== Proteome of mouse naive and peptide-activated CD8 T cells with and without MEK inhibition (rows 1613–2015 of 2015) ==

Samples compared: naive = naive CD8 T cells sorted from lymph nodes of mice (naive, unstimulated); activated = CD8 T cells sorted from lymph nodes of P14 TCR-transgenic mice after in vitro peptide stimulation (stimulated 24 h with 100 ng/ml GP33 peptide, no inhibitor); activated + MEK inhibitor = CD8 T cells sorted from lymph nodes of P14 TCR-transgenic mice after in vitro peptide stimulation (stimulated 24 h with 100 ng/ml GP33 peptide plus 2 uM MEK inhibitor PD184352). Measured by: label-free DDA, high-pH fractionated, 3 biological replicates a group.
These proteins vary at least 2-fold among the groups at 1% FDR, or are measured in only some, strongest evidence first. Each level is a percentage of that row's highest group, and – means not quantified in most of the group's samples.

gene_name	protein_id	protein_name	naive	activated	activated + MEK inhibitor
Tmed5	Q9CXE7	Transmembrane emp24 domain-containing protein 5	37	100	97
Cd226	Q8K4F0	CD226 antigen	41	65	100
Calr	P14211	Calreticulin	100	48	55
Cep192	E9Q4Y4	Centrosomal protein 192	100	45	45
Pccb	Q99MN9	Propionyl-CoA carboxylase beta chain, mitochondrial	100	44	67
Cdk19	Q8BWD8	Cyclin-dependent kinase 19	100	–	37
Dpp8	Q80YA7	Dipeptidyl peptidase 8	100	47	91
Mpdu1	Q9R0Q9	Mannose-P-dolichol utilization defect 1 protein	100	43	53
Isoc1	Q91V64	Isochorismatase domain-containing protein 1	100	43	59
Sec22b	O08547	Vesicle-trafficking protein SEC22b	100	45	54
Dnajc1	Q61712	DnaJ homolog subfamily C member 1	48	100	95
Srsf10	Q9R0U0	Serine/arginine-rich splicing factor 10	100	49	47
Mphosph6	Q9D1Q1	M-phase phosphoprotein 6	47	100	82
Ube2z	Q3UE37	Ubiquitin-conjugating enzyme E2 Z	45	94	100
Rassf5	Q5EBH1	Ras association domain-containing protein 5	100	48	67
Ppm1d	Q9QZ67	Protein phosphatase 1D	37	76	100
Ogfr	Q99PG2	Opioid growth factor receptor	49	91	100
Slfn8	B1ARD8	Schlafen family member 8	–	43	100
Rpl7l1	Q9D8M4	Large ribosomal subunit protein uL30-like 1	41	100	54
Ddx49	Q4FZF3	Probable ATP-dependent RNA helicase DDX49	45	100	79
Stk24	Q99KH8	Serine/threonine-protein kinase 24	100	48	60
Morf4l1	P60762	Mortality factor 4-like protein 1	41	91	100
Emc3	Q99KI3	ER membrane protein complex subunit 3	37	89	100
Asns	Q61024	Asparagine synthetase [glutamine-hydrolyzing]	–	100	39
Glod4	Q9CPV4	Glyoxalase domain-containing protein 4	47	70	100
Parp1	P11103	Poly [ADP-ribose] polymerase 1	100	47	54
Ppp3cc	P48455	Serine/threonine-protein phosphatase 2B catalytic subunit gamma isoform	100	40	67
Hadhb	Q99JY0	Trifunctional enzyme subunit beta, mitochondrial	100	49	65
Bckdha	P50136	2-oxoisovalerate dehydrogenase subunit alpha, mitochondrial	45	48	100
Surf2	P09926	Surfeit locus protein 2	100	76	47
Rab6a	P35279	Ras-related protein Rab-6A	100	49	47
Alas1	Q8VC19	5-aminolevulinate synthase, non-specific, mitochondrial	–	100	37
Msra	Q9D6Y7	Mitochondrial peptide methionine sulfoxide reductase	47	100	98
Rdh14	Q9ERI6	Retinol dehydrogenase 14	100	57	43
Tmed2	Q9R0Q3	Transmembrane emp24 domain-containing protein 2	42	81	100
Serpinb1a	Q9D154	Leukocyte elastase inhibitor A	41	53	100
Sri	Q6P069	Sorcin	100	44	57
Nckap5l	Q6GQX2	Nck-associated protein 5-like	–	100	41
Mrrf	Q9D6S7	Ribosome-recycling factor, mitochondrial	43	95	100
Tspan14	Q8QZY6	Tetraspanin-14	100	38	50
Gmeb2	P58929	Glucocorticoid modulatory element-binding protein 2	100	46	63
Phf2	Q9WTU0	Lysine-specific demethylase PHF2	100	50	44
Recql	Q9Z129	ATP-dependent DNA helicase Q1	100	46	57
Mtmr12	Q80TA6	Myotubularin-related protein 12	100	46	52
Hmgxb4	Q80Y32	High mobility group protein 2-like 1	100	49	54
Abtb2	Q7TQI7	Ankyrin repeat and BTB/POZ domain-containing protein 2	–	100	43
Lmna	P48678	Prelamin-A/C	100	49	67
Wdr55	Q9CX97	WD repeat-containing protein 55	100	77	44
Smarce1	O54941	SWI/SNF-related matrix-associated actin-dependent regulator of chromatin subfamily E member 1	39	86	100
Nfat5	Q9WV30	Nuclear factor of activated T-cells 5	–	100	48
Pitpna	P53810	Phosphatidylinositol transfer protein alpha isoform	100	54	50
Ppm1b	P36993	Protein phosphatase 1B	100	45	51
Itpkb	B2RXC2	Kinase	100	45	52
As3mt	Q91WU5	Arsenite methyltransferase	100	48	84
Nemp2	Q8CB65	Nuclear envelope integral membrane protein 2	100	40	50
Sacm1l	Q9EP69	Phosphatidylinositol-3-phosphatase SAC1	100	47	51
Nfxl1	E9Q8I7	Nuclear transcription factor, X-box binding-like 1	–	100	43
Taf1b	P97358	TATA box-binding protein-associated factor RNA polymerase I subunit B	44	100	60
Gdi1	P50396	Rab GDP dissociation inhibitor alpha	100	51	44
Arl8a	Q8VEH3	ADP-ribosylation factor-like protein 8A	100	41	43
Abraxas1	Q8BPZ8	BRCA1-A complex subunit Abraxas 1	100	44	49
Tra2a	Q6PFR5	Transformer-2 protein homolog alpha	100	48	59
Rabggtb	P53612	Geranylgeranyl transferase type-2 subunit beta	43	95	100
Ethe1	Q9DCM0	Persulfide dioxygenase ETHE1, mitochondrial	100	64	49
Irf4	Q64287	Interferon regulatory factor 4	–	100	51
Cyth2	P63034	Cytohesin-2	100	49	51
Igsf8	Q8R366	Immunoglobulin superfamily member 8	–	100	49
Ptdss1	Q99LH2	Phosphatidylserine synthase 1	100	45	47
Swap70	Q6A028	Switch-associated protein 70	–	47	100
Atp5po	Q9DB20	ATP synthase peripheral stalk subunit OSCP, mitochondrial	48	68	100
Nipsnap3b	Q9CQE1	Protein NipSnap homolog 3B	100	47	58
Sting1	Q3TBT3	Stimulator of interferon genes protein	100	57	44
Ptgr3	Q8BGC4	Prostaglandin reductase-3	100	61	42
Mnat1	P51949	CDK-activating kinase assembly factor MAT1	46	100	100
Mospd2	Q9CWP6	Motile sperm domain-containing protein 2	48	100	69
Clk3	O35492	Dual specificity protein kinase CLK3	74	100	42
Mvd	Q99JF5	Diphosphomevalonate decarboxylase	46	100	98
Ndufaf4	Q9D1H6	NADH dehydrogenase [ubiquinone] 1 alpha subcomplex assembly factor 4	45	91	100
Ufd1	P70362	Ubiquitin recognition factor in ER-associated degradation protein 1	100	54	48
Cd200	O54901	OX-2 membrane glycoprotein	–	100	48
Acad10	Q8K370	Acyl-CoA dehydrogenase family member 10	100	45	57
Pkm	P52480	Pyruvate kinase PKM	48	100	85
Txnip	Q8BG60	Thioredoxin-interacting protein	100	48	99
Dtx3l	Q3UIR3	E3 ubiquitin-protein ligase DTX3L	50	69	100
Tcf7	Q00417	Transcription factor 7	59	48	100
Ash2l	Q91X20	Set1/Ash2 histone methyltransferase complex subunit ASH2	100	46	54
Pxn	Q8VI36	Paxillin	49	97	100
Terf2	O35144	Telomeric repeat-binding factor 2	100	46	58
Lpxn	Q99N69	Leupaxin	100	47	53
Mrtfa	Q8K4J6	Myocardin-related transcription factor A	100	43	91
Kmt2d	Q6PDK2	Histone-lysine N-methyltransferase 2D	50	100	100
Hivep2	Q3UHF7	Transcription factor HIVEP2	100	44	50
Bcl2l13	P59017	Bcl-2-like protein 13	100	49	73
Ass1	P16460	Argininosuccinate synthase	100	49	65
Nptn	P97300	Neuroplastin	100	56	48
Arid1b	E9Q4N7	AT-rich interactive domain-containing protein 1B	41	70	100
Mtnd5	P03921	NADH-ubiquinone oxidoreductase chain 5	100	44	61
Sumo2	P61957	Small ubiquitin-related modifier 2	100	47	57
Ucp2	P70406	Dicarboxylate carrier UCP2	–	100	44
Atp6v1b2	P62814	V-type proton ATPase subunit B, brain isoform	48	99	100
Cd83	O88324	CD83 antigen	–	100	42
Crebbp	P45481	Histone lysine acetyltransferase CREBBP	46	87	100
Srcap	A0A087WNX7	Snf2-related CREBBP activator protein	100	54	50
Snrpa	Q62189	U1 small nuclear ribonucleoprotein A	43	76	100
Dbr1	Q923B1	Lariat debranching enzyme	100	60	46
Camk1d	Q8BW96	Calcium/calmodulin-dependent protein kinase type 1D	100	49	67
Rab5c	P35278	Ras-related protein Rab-5C	100	53	47
Diaph2	O70566	Protein diaphanous homolog 2	45	100	92
Hacd3	Q8K2C9	Very-long-chain (3R)-3-hydroxyacyl-CoA dehydratase 3	100	45	63
Fnta	Q61239	Protein farnesyltransferase/geranylgeranyltransferase type-1 subunit alpha	47	93	100
Jmjd6	Q9ERI5	Bifunctional arginine demethylase and lysyl-hydroxylase JMJD6	–	100	51
Ksr1	Q61097	Kinase suppressor of Ras 1	–	100	45
Ccar2	Q8VDP4	Cell cycle and apoptosis regulator protein 2	100	65	48
Khnyn	Q80U38	Protein KHNYN	43	96	100
Dis3l	Q8C0S1	DIS3-like exonuclease 1	100	49	63
Arap1	Q4LDD4	Arf-GAP with Rho-GAP domain, ANK repeat and PH domain-containing protein 1	100	49	58
Ssr1	Q9CY50	Translocon-associated protein subunit alpha	100	46	43
Grhpr	Q91Z53	Glyoxylate reductase/hydroxypyruvate reductase	46	100	97
Rbm8a	Q9CWZ3	RNA-binding protein 8A	100	49	46
Rhof	Q8BYP3	Rho-related GTP-binding protein RhoF	95	100	49
Med19	Q8C1S0	Mediator of RNA polymerase II transcription subunit 19	46	81	100
Rbmx2	Q8R0F5	RNA-binding motif protein, X-linked 2	100	83	42
Dpy19l3	Q71B07	Protein C-mannosyl-transferase DPY19L3	100	50	47
Fpgs	P48760	Folylpolyglutamate synthase, mitochondrial	–	100	39
Dennd1b	Q3U1T9	DENN domain-containing protein 1B	100	46	50
Chordc1	Q9D1P4	Cysteine and histidine-rich domain-containing protein 1	47	100	72
Mrpl1	Q99N96	Large ribosomal subunit protein uL1m	48	100	96
Scarb2	O35114	Lysosome membrane protein 2	48	58	100
Ppcs	Q8VDG5	Phosphopantothenate--cysteine ligase	100	48	50
Nras	P08556	GTPase NRas	47	99	100
Atg16l1	Q8C0J2	Autophagy-related protein 16-1	100	51	49
Itm2b	O89051	Integral membrane protein 2B	–	50	100
Map3k3	Q61084	Mitogen-activated protein kinase kinase kinase 3	100	47	69
Ywhab	Q9CQV8	14-3-3 protein beta/alpha	44	84	100
Lpcat3	Q91V01	Lysophospholipid acyltransferase 5	100	47	53
Rnasel	Q05921	2-5A-dependent ribonuclease	100	47	75
Limk2	O54785	LIM domain kinase 2	100	70	50
Cd82	P40237	CD82 antigen	100	90	44
Znf148	Q61624	Zinc finger protein 148	100	50	59
Ppp1cc	P63087	Serine/threonine-protein phosphatase PP1-gamma catalytic subunit	100	46	45
Minpp1	Q9Z2L6	Multiple inositol polyphosphate phosphatase 1	–	100	45
Gramd1a	Q8VEF1	Protein Aster-A	100	55	46
Rpl27	P61358	Large ribosomal subunit protein eL27	100	76	47
H2ac20/Hist2h2aa1	Q64523	Histone H2A type 2-C	100	44	59
Ciao3	Q7TMW6	Cytosolic iron-sulfur assembly component 3	49	87	100
Pepd	Q11136	Xaa-Pro dipeptidase	100	65	47
Ddb2	Q99J79	DNA damage-binding protein 2	100	45	51
Ldlr	P35951	Low-density lipoprotein receptor	–	100	51
Pced1b	Q8BGX1	PC-esterase domain-containing protein 1B	100	47	56
Phip	Q8VDD9	PH-interacting protein	100	54	48
Limd2	Q8BGB5	LIM domain-containing protein 2	100	48	53
Tuba1b	P05213	Tubulin alpha-1B chain	48	100	71
Eps15l1	Q60902	Epidermal growth factor receptor substrate 15-like 1	47	89	100
Tex30	Q3TUU5	Testis-expressed protein 30	–	100	35
Cox6a1	P43024	Cytochrome c oxidase subunit 6A1, mitochondrial	–	33	100
Ugdh	O70475	UDP-glucose 6-dehydrogenase	–	51	100
Mob4	Q6PEB6	MOB-like protein phocein	73	100	47
Trim32	Q8CH72	E3 ubiquitin-protein ligase TRIM32	49	100	73
Dhx35	A2ACQ1	Probable ATP-dependent RNA helicase DHX35	49	100	88
Utp3	Q9JI13	Something about silencing protein 10	50	89	100
Traf6	P70196	TNF receptor-associated factor 6	–	100	49
Ctps1	P70698	CTP synthase 1	49	100	58
Nup43	P59235	Nucleoporin Nup43	48	100	79
Dennd1c	Q8CFK6	DENN domain-containing protein 1C	100	48	84
Braf	P28028	Serine/threonine-protein kinase B-raf	49	100	96
Rae1	Q8C570	mRNA export factor	100	68	49
Cr1l	Q64735	Complement component receptor 1-like protein	100	54	48
Micos13	Q8R404	MICOS complex subunit MIC13	100	50	88
Srrm1	Q52KI8	Serine/arginine repetitive matrix protein 1	100	48	60
Mapk7	Q9WVS8	Mitogen-activated protein kinase 7	100	48	53
Rraga	Q80X95	Ras-related GTP-binding protein A	48	100	91
Nfkbid	Q2TB02	NF-kappa-B inhibitor delta	–	100	51
Acad8	Q9D7B6	Isobutyryl-CoA dehydrogenase, mitochondrial	100	71	49
Yrdc	Q3U5F4	Threonylcarbamoyl-AMP synthase	–	100	55
Sp1	O89090	Transcription factor Sp1	100	49	57
Agpat4	Q8K4X7	1-acyl-sn-glycerol-3-phosphate acyltransferase delta	79	100	50
Hk2	O08528	Hexokinase-2	–	100	57
Lad1	P57016	Ladinin-1	–	57	100
Akap1	O08715	A-kinase anchor protein 1, mitochondrial	–	100	55
Sik3	Q6P4S6	Serine/threonine-protein kinase SIK3	–	100	55
Junb	P09450	Transcription factor JunB	–	100	43
Eea1	Q8BL66	Early endosome antigen 1	–	100	64
Higd1a	Q9JLR9	HIG1 domain family member 1A, mitochondrial	–	52	100
Lag3	Q61790	Lymphocyte activation gene 3 protein	–	100	61
Sdf4	Q61112	45 kDa calcium-binding protein	–	100	59
Stard4	Q99JV5	StAR-related lipid transfer protein 4	–	100	55
Lss	Q8BLN5	Lanosterol synthase	–	100	56
Rsu1	Q01730	Ras suppressor protein 1	–	52	100
Ezh2	Q61188	Histone-lysine N-methyltransferase EZH2	–	100	58
Elof1	P60003	Transcription elongation factor 1 homolog	–	100	57
Kmt5b	Q3U8K7	Histone-lysine N-methyltransferase KMT5B	–	100	52
Hgh1	Q8C3I8	Protein HGH1 homolog	–	100	55
D8Ertd738e	Q8R1F0	Leydig cell tumor 10 kDa protein homolog	–	65	100
Anxa4	P97429	Annexin A4	–	62	100
Comtd1	Q8BIG7	Catechol O-methyltransferase domain-containing protein 1	–	100	45
Rilpl2	Q99LE1	RILP-like protein 2	–	61	100
Aen	Q9CZI9	Apoptosis-enhancing nuclease	–	100	63
Bicra	F8VPZ9	BRD4-interacting chromatin-remodeling complex-associated protein	–	57	100
Parp4	E9PYK3	Protein mono-ADP-ribosyltransferase PARP4	–	67	100
Gcc2	Q8CHG3	GRIP and coiled-coil domain-containing protein 2	–	69	100
Bid	P70444	BH3-interacting domain death agonist	–	68	100
Tk1	P04184	Thymidine kinase, cytosolic	–	67	100
Uck2	Q99PM9	Uridine-cytidine kinase 2	–	100	61
Psmf1	Q8BHL8	Proteasome inhibitor PI31 subunit	–	100	63
Tnfaip8	Q921Z5	Tumor necrosis factor alpha-induced protein 8	–	100	67
Wdhd1	P59328	WD repeat and HMG-box DNA-binding protein 1	–	100	69
Cdk2	P97377	Cyclin-dependent kinase 2	–	100	72
Haus1	Q8BHX1	HAUS augmin-like complex subunit 1	–	68	100
Aebp2	Q9Z248	Zinc finger protein AEBP2	–	100	72
Ntmt1	Q8R2U4	N-terminal Xaa-Pro-Lys N-methyltransferase 1	–	100	67
Snrnp48	Q9D361	U11/U12 small nuclear ribonucleoprotein 48 kDa protein	100	68	–
Trip13	Q3UA06	Pachytene checkpoint protein 2 homolog	–	100	73
Gmnn	O88513	Geminin	–	67	100
Ube2s	Q921J4	Ubiquitin-conjugating enzyme E2 S	–	100	68
Ctnna1	P26231	Catenin alpha-1	–	100	72
Rbl1	Q64701	Retinoblastoma-like protein 1	–	75	100
Ube2d3	P61079	Ubiquitin-conjugating enzyme E2 D3	–	100	70
Rad51	Q08297	DNA repair protein RAD51 homolog 1	–	100	66
Tbc1d5	Q80XQ2	TBC1 domain family member 5	–	73	100
Ostc	Q78XF5	Oligosaccharyltransferase complex subunit OSTC	–	60	100
Smn1	P97801	Survival motor neuron protein	–	100	73
Nr4a3	Q9QZB6	Nuclear receptor subfamily 4 group A member 3	–	100	73
Snrpc	Q62241	U1 small nuclear ribonucleoprotein C	–	100	52
Mrps26	Q80ZS3	Small ribosomal subunit protein mS26	–	100	68
Utf1	Q6J1H4	Undifferentiated embryonic cell transcription factor 1	–	100	68
Atp1a4	Q9WV27	Sodium/potassium-transporting ATPase subunit alpha-4	–	61	100
RTRAF	Q9CQE8	RNA transcription, translation and transport factor protein	–	64	100
Kdm5c	P41230	Lysine-specific demethylase 5C	–	100	73
Ccnb1	P24860	G2/mitotic-specific cyclin-B1	–	100	76
Cit	P49025	Citron Rho-interacting kinase	–	69	100
Tacc3	Q9JJ11	Transforming acidic coiled-coil-containing protein 3	–	69	100
Gga2	Q6P5E6	ADP-ribosylation factor-binding protein GGA2	–	100	75
Cdk1	P11440	Cyclin-dependent kinase 1	–	100	77
Zc3h7b	F8VPP8	Zinc finger CCCH type containing 7B	–	76	100
Espl1	P60330	Separin	–	100	76
Nusap1	Q9ERH4	Nucleolar and spindle-associated protein 1	–	68	100
Ftsj1	Q8CBC7	tRNA (cytidine(32)/guanosine(34)-2'-O)-methyltransferase	–	100	79
Zng1	Q8VEH6	Zinc-regulated GTPase metalloprotein activator 1	–	100	77
Mettl2	Q8BMK1	tRNA N(3)-cytidine methyltransferase METTL2	–	100	78
Bub1	O08901	Mitotic checkpoint serine/threonine-protein kinase BUB1	–	100	75
Atpaf2	Q91YY4	ATP synthase mitochondrial F1 complex assembly factor 2	–	100	79
Vcl	Q64727	Vinculin	–	77	100
Hmgcs1	Q8JZK9	Hydroxymethylglutaryl-CoA synthase, cytoplasmic	–	100	81
Slc16a3	P57787	Monocarboxylate transporter 4	–	73	100
Ndc80	Q9D0F1	Kinetochore protein NDC80 homolog	–	77	100
Nnt	Q61941	NAD(P) transhydrogenase, mitochondrial	–	69	100
Pclaf	Q9CQX4	PCNA-associated factor	–	74	100
Obi1	Q8K2Y0	ORC ubiquitin ligase 1	–	78	100
Tigar	Q8BZA9	Fructose-2,6-bisphosphatase TIGAR	–	100	74
Kdm4a	Q8BW72	Lysine-specific demethylase 4A	–	100	80
Ankrd52	Q8BTI7	Serine/threonine-protein phosphatase 6 regulatory ankyrin repeat subunit C	–	100	77
Tarbp1	E9Q368	tRNA (guanosine(18)-2'-O)-methyltransferase TARBP1	–	100	81
Orc1	Q9Z1N2	Origin recognition complex subunit 1	–	100	80
Ak4	Q9WUR9	Adenylate kinase 4, mitochondrial	–	100	74
Isoc2a	P85094	Isochorismatase domain-containing protein 2A	–	77	100
Nfyb	P63139	Nuclear transcription factor Y subunit beta	–	79	100
Snrpg	P62309	Small nuclear ribonucleoprotein G	–	100	75
Kif22	Q3V300	Kinesin-like protein KIF22	–	76	100
Ccdc186	Q8C9S4	Coiled-coil domain-containing protein 186	–	100	71
Kif15	Q6P9L6	Kinesin-like protein KIF15	–	79	100
Blm	O88700	RecQ-like DNA helicase BLM	–	100	84
Cenpf	E9Q3P4	Centromere protein F	–	77	100
Rpe	Q8VEE0	Ribulose-phosphate 3-epimerase	–	83	100
Mrps17	Q9CQE3	Small ribosomal subunit protein uS17m	–	100	81
Golph3	Q9CRA5	Golgi phosphoprotein 3	–	80	100
Hbb-b1/Hbb-b2	P02088	Hemoglobin subunit beta-1	–	74	100
Slc38a2	Q8CFE6	Sodium-coupled neutral amino acid symporter 2	–	100	76
Ncapg2	Q6DFV1	Condensin-2 complex subunit G2	–	80	100
Plp2	Q9R1Q7	Proteolipid protein 2	–	100	83
Pbk	Q9JJ78	Lymphokine-activated killer T-cell-originated protein kinase	–	100	82
Ppif	Q99KR7	Peptidyl-prolyl cis-trans isomerase F, mitochondrial	–	100	84
Ubl5	Q9EPV8	Ubiquitin-like protein 5	–	79	100
Arhgap11a	Q80Y19	Rho GTPase-activating protein 11A	–	78	100
Ibtk	Q6ZPR6	Inhibitor of Bruton tyrosine kinase	–	78	100
Rrm2	P11157	Ribonucleoside-diphosphate reductase subunit M2	–	100	83
Chek1	O35280	Serine/threonine-protein kinase Chk1	–	100	84
Kif20a	P97329	Kinesin-like protein KIF20A	–	83	100
Actg1	P63260	Actin, cytoplasmic 2	–	100	86
Chd7	A2AJK6	Chromodomain-helicase-DNA-binding protein 7	–	100	87
Ndufb5	Q9CQH3	NADH dehydrogenase [ubiquinone] 1 beta subcomplex subunit 5, mitochondrial	–	84	100
Aar2	Q9D2V5	Protein AAR2 homolog	–	100	85
Tomm20	Q9DCC8	Mitochondrial import receptor subunit TOM20 homolog	–	80	100
Kntc1	Q8C3Y4	Kinetochore-associated protein 1	–	100	86
Naa40	Q8VE10	N-alpha-acetyltransferase 40	–	100	81
P4ha1	Q60715	Prolyl 4-hydroxylase subunit alpha-1	–	100	88
Pum2	Q80U58	Pumilio homolog 2	–	85	100
Zwint	Q9CQU5	Outer kinetochore KNL1 complex subunit ZWINT	–	100	80
Cdc123	Q8CII2	Translation initiation factor eIF2 assembly protein	–	100	85
Spg21	Q9CQC8	Maspardin	–	87	100
Hddc2	Q3SXD3	5'-deoxynucleotidase HDDC2	–	87	100
Ccna2	P51943	Cyclin-A2	–	84	100
Reep5	Q60870	Receptor expression-enhancing protein 5	–	87	100
Kif11	Q6P9P6	Kinesin-like protein KIF11	–	84	100
Dennd4a	E9Q8V6	DENN domain containing 4A	–	89	100
Hook2	Q7TMK6	Protein Hook homolog 2	–	100	88
Qki	Q9QYS9	KH domain-containing RNA-binding protein QKI	–	89	100
Myo5a	Q99104	Unconventional myosin-Va	–	100	88
Stub1	Q9WUD1	E3 ubiquitin-protein ligase CHIP	–	100	86
Cetn3	O35648	Centrin-3	–	83	100
Clspn	Q80YR7	Claspin	–	87	100
Cdc34	Q8CFI2	Ubiquitin-conjugating enzyme E2 R1	–	100	90
Ttf2	Q5NC05	Transcription termination factor 2	–	100	88
Stk39	Q9Z1W9	STE20/SPS1-related proline-alanine-rich protein kinase	–	90	100
Cyp51a1	Q8K0C4	Lanosterol 14-alpha demethylase	–	87	100
Mrps6	P58064	Small ribosomal subunit protein bS6m	–	100	87
Fanci	Q8K368	Fanconi anemia group I protein homolog	–	88	100
Sec61b	Q9CQS8	Protein transport protein Sec61 subunit beta	–	100	88
Chaf1b	Q9D0N7	Chromatin assembly factor 1 subunit B	–	100	91
Ndufaf2	Q59J78	NADH dehydrogenase [ubiquinone] 1 alpha subcomplex assembly factor 2	–	100	89
Esco2	Q8CIB9	N-acetyltransferase ESCO2	–	89	100
Topbp1	Q6ZQF0	DNA topoisomerase 2-binding protein 1	–	100	90
Cdca8	Q8BHX3	Borealin	–	100	90
Tpx2	A2APB8	Targeting protein for Xklp2	–	89	100
Fignl1	Q8BPY9	Fidgetin-like protein 1	–	100	92
Shq1	Q7TMX5	Protein SHQ1 homolog	–	100	92
Bub1b	Q9Z1S0	Mitotic checkpoint serine/threonine-protein kinase BUB1 beta	–	90	100
Mllt1	Q9ERL0	Btk-PH-domain binding protein	–	100	89
Ndufb9	Q9CQJ8	NADH dehydrogenase [ubiquinone] 1 beta subcomplex subunit 9	–	91	100
Mapre2	Q8R001	Microtubule-associated protein RP/EB family member 2	–	91	100
Eif4e2	Q8BMB3	Eukaryotic translation initiation factor 4E type 2	–	100	90
Brca1	P48754	Breast cancer type 1 susceptibility protein homolog	–	90	100
Elp4	Q9ER73	Elongator complex protein 4	–	91	100
Sumf1	Q8R0F3	Formylglycine-generating enzyme	–	100	91
Uhrf1	Q8VDF2	E3 ubiquitin-protein ligase UHRF1	–	100	93
Eif1ax	Q8BMJ3	Eukaryotic translation initiation factor 1A, X-chromosomal	–	92	100
Cdc45	Q9Z1X9	Cell division control protein 45 homolog	–	100	93
Kif2c	Q922S8	Kinesin-like protein KIF2C	–	100	92
Cep55	Q8BT07	Centrosomal protein of 55 kDa	–	100	92
Mrps16	Q9CPX7	Small ribosomal subunit protein bS16m	–	92	100
Shkbp1	Q6P7W2	SH3KBP1-binding protein 1	–	92	100
Kif20b	Q80WE4	Kinesin-like protein KIF20B	–	92	100
Spdl1	Q923A2	Protein Spindly	–	92	100
Mbd3	Q9Z2D8	Methyl-CpG-binding domain protein 3	–	94	100
Ifitm3	Q9CQW9	Interferon-induced transmembrane protein 3	–	92	100
Colgalt1	Q8K297	Procollagen galactosyltransferase 1	–	100	94
Mix23	Q8R3Q6	Protein MIX23	–	100	94
Chaf1a	Q9QWF0	Chromatin assembly factor 1 subunit A	–	100	93
Ung	P97931	Uracil-DNA glycosylase	–	94	100
Vps28	Q9D1C8	Vacuolar protein sorting-associated protein 28 homolog	–	100	94
Shcbp1	Q9Z179	SHC SH2 domain-binding protein 1	–	100	93
Incenp	Q9WU62	Inner centromere protein	–	93	100
Tyms	P07607	Thymidylate synthase	–	93	100
Dlgap5	Q8K4R9	Disks large-associated protein 5	–	100	95
Prodh	Q9WU79	Proline dehydrogenase 1, mitochondrial	–	100	94
Txnrd3	Q99MD6	Thioredoxin reductase 3	–	100	94
Wdr62	Q3U3T8	WD repeat-containing protein 62	–	94	100
Usp34	Q6ZQ93	Ubiquitin carboxyl-terminal hydrolase 34	–	94	100
Timm17b	Q9Z0V7	Mitochondrial import inner membrane translocase subunit Tim17-B	–	100	95
Ubfd1	Q78JW9	Ubiquitin domain-containing protein UBFD1	–	95	100
Mtx2	O88441	Metaxin-2	–	96	100
Nsd2	Q8BVE8	Histone-lysine N-methyltransferase NSD2	–	100	95
Aurkb	O70126	Aurora kinase B	–	100	96
Tbx21	Q9JKD8	T-box transcription factor TBX21	–	96	100
Cdca2	Q14B71	Cell division cycle-associated protein 2	–	95	100
Armc1	Q9D7A8	Armadillo repeat-containing protein 1	–	96	100
Msto1	Q2YDW2	Protein misato homolog 1	–	100	95
Pask	Q8CEE6	PAS domain-containing serine/threonine-protein kinase	–	100	96
Cdk4	P30285	Cyclin-dependent kinase 4	–	100	96
Gins4	Q99LZ3	DNA replication complex GINS protein SLD5	–	95	100
Cops8	Q8VBV7	COP9 signalosome complex subunit 8	–	96	100
Pmvk	Q9D1G2	Phosphomevalonate kinase	–	100	96
Plk1	Q07832	Serine/threonine-protein kinase PLK1	–	100	96
Rbx1	P62878	E3 ubiquitin-protein ligase RBX1	–	96	100
Atad5	Q4QY64	ATPase family AAA domain-containing protein 5	–	96	100
Hmmr	Q00547	Hyaluronan mediated motility receptor	–	96	100
Selenof	Q9ERR7	Selenoprotein F	–	100	96
Cnpy2	Q9QXT0	Protein canopy homolog 2	–	100	97
Haus5	Q9D786	HAUS augmin-like complex subunit 5	–	97	100
Cenpe	Q6RT24	Centromere-associated protein E	–	97	100
Kif23	E9Q5G3	Kinesin-like protein KIF23	–	98	100
Ndufb3	Q9CQZ6	NADH dehydrogenase [ubiquinone] 1 beta subcomplex subunit 3	–	97	100
Ncaph	Q8C156	Condensin complex subunit 2	–	100	97
Fam111a	Q9D2L9	Serine protease FAM111A	–	100	97
Mcm10	Q0VBD2	Protein MCM10 homolog	–	100	97
Tma7	Q8K003	Translation machinery-associated protein 7	–	97	100
Pole	Q9WVF7	DNA polymerase epsilon catalytic subunit A	–	100	98
Gtse1	Q8R080	G2 and S phase-expressed protein 1	–	98	100
Ercc6l	Q8BHK9	DNA excision repair protein ERCC-6-like	–	98	100
Stau1	Q9Z108	Double-stranded RNA-binding protein Staufen homolog 1	–	98	100
Rpl37	Q9D823	Large ribosomal subunit protein eL37	–	98	100
Samsn1	P57725	SAM domain-containing protein SAMSN-1	–	100	98
Racgap1	Q9WVM1	Rac GTPase-activating protein 1	–	100	98
Kif4	P33174	Chromosome-associated kinesin KIF4	–	100	98
E2f8	Q58FA4	Transcription factor E2F8	–	100	98
Kifc1	Q9QWT9	Kinesin-like protein KIFC1	–	100	98
Diaph3	Q9Z207	Protein diaphanous homolog 3	–	99	100
Mrps28	Q9CY16	Small ribosomal subunit protein bS1m	–	100	99
Atp6v0d1	P51863	V-type proton ATPase subunit d 1	–	100	99
Pole2	O54956	DNA polymerase epsilon subunit 2	–	100	99
Fdps	Q920E5	Farnesyl pyrophosphate synthase	–	100	99
Ncapg	E9PWG6	Non-SMC condensin I complex, subunit G	–	100	100
Ncaph2	Q8BSP2	Condensin-2 complex subunit H2	–	100	100
Sema4a	Q62178	Semaphorin-4A	100	–	–
H2ax	P27661	Histone H2AX	100	–	–
Tln2	Q71LX4	Talin-2	100	–	–
Art2b	O35975	T-cell ecto-ADP-ribosyltransferase 2	100	–	–
Nemp1	Q6ZQE4	Nuclear envelope integral membrane protein 1	100	–	–
Fmo5	P97872	Flavin-containing monooxygenase 5	100	–	–
Chmp1b1	Q99LU0	Charged multivesicular body protein 1B1	100	–	–
Tmem160	Q9D938	Transmembrane protein 160	100	–	–
Il4i1	O09046	L-amino-acid oxidase	100	–	–
Tmem109	Q3UBX0	Voltage-gated monoatomic cation channel TMEM109	100	–	–
Nthl1	O35980	Endonuclease III-like protein 1	–	100	–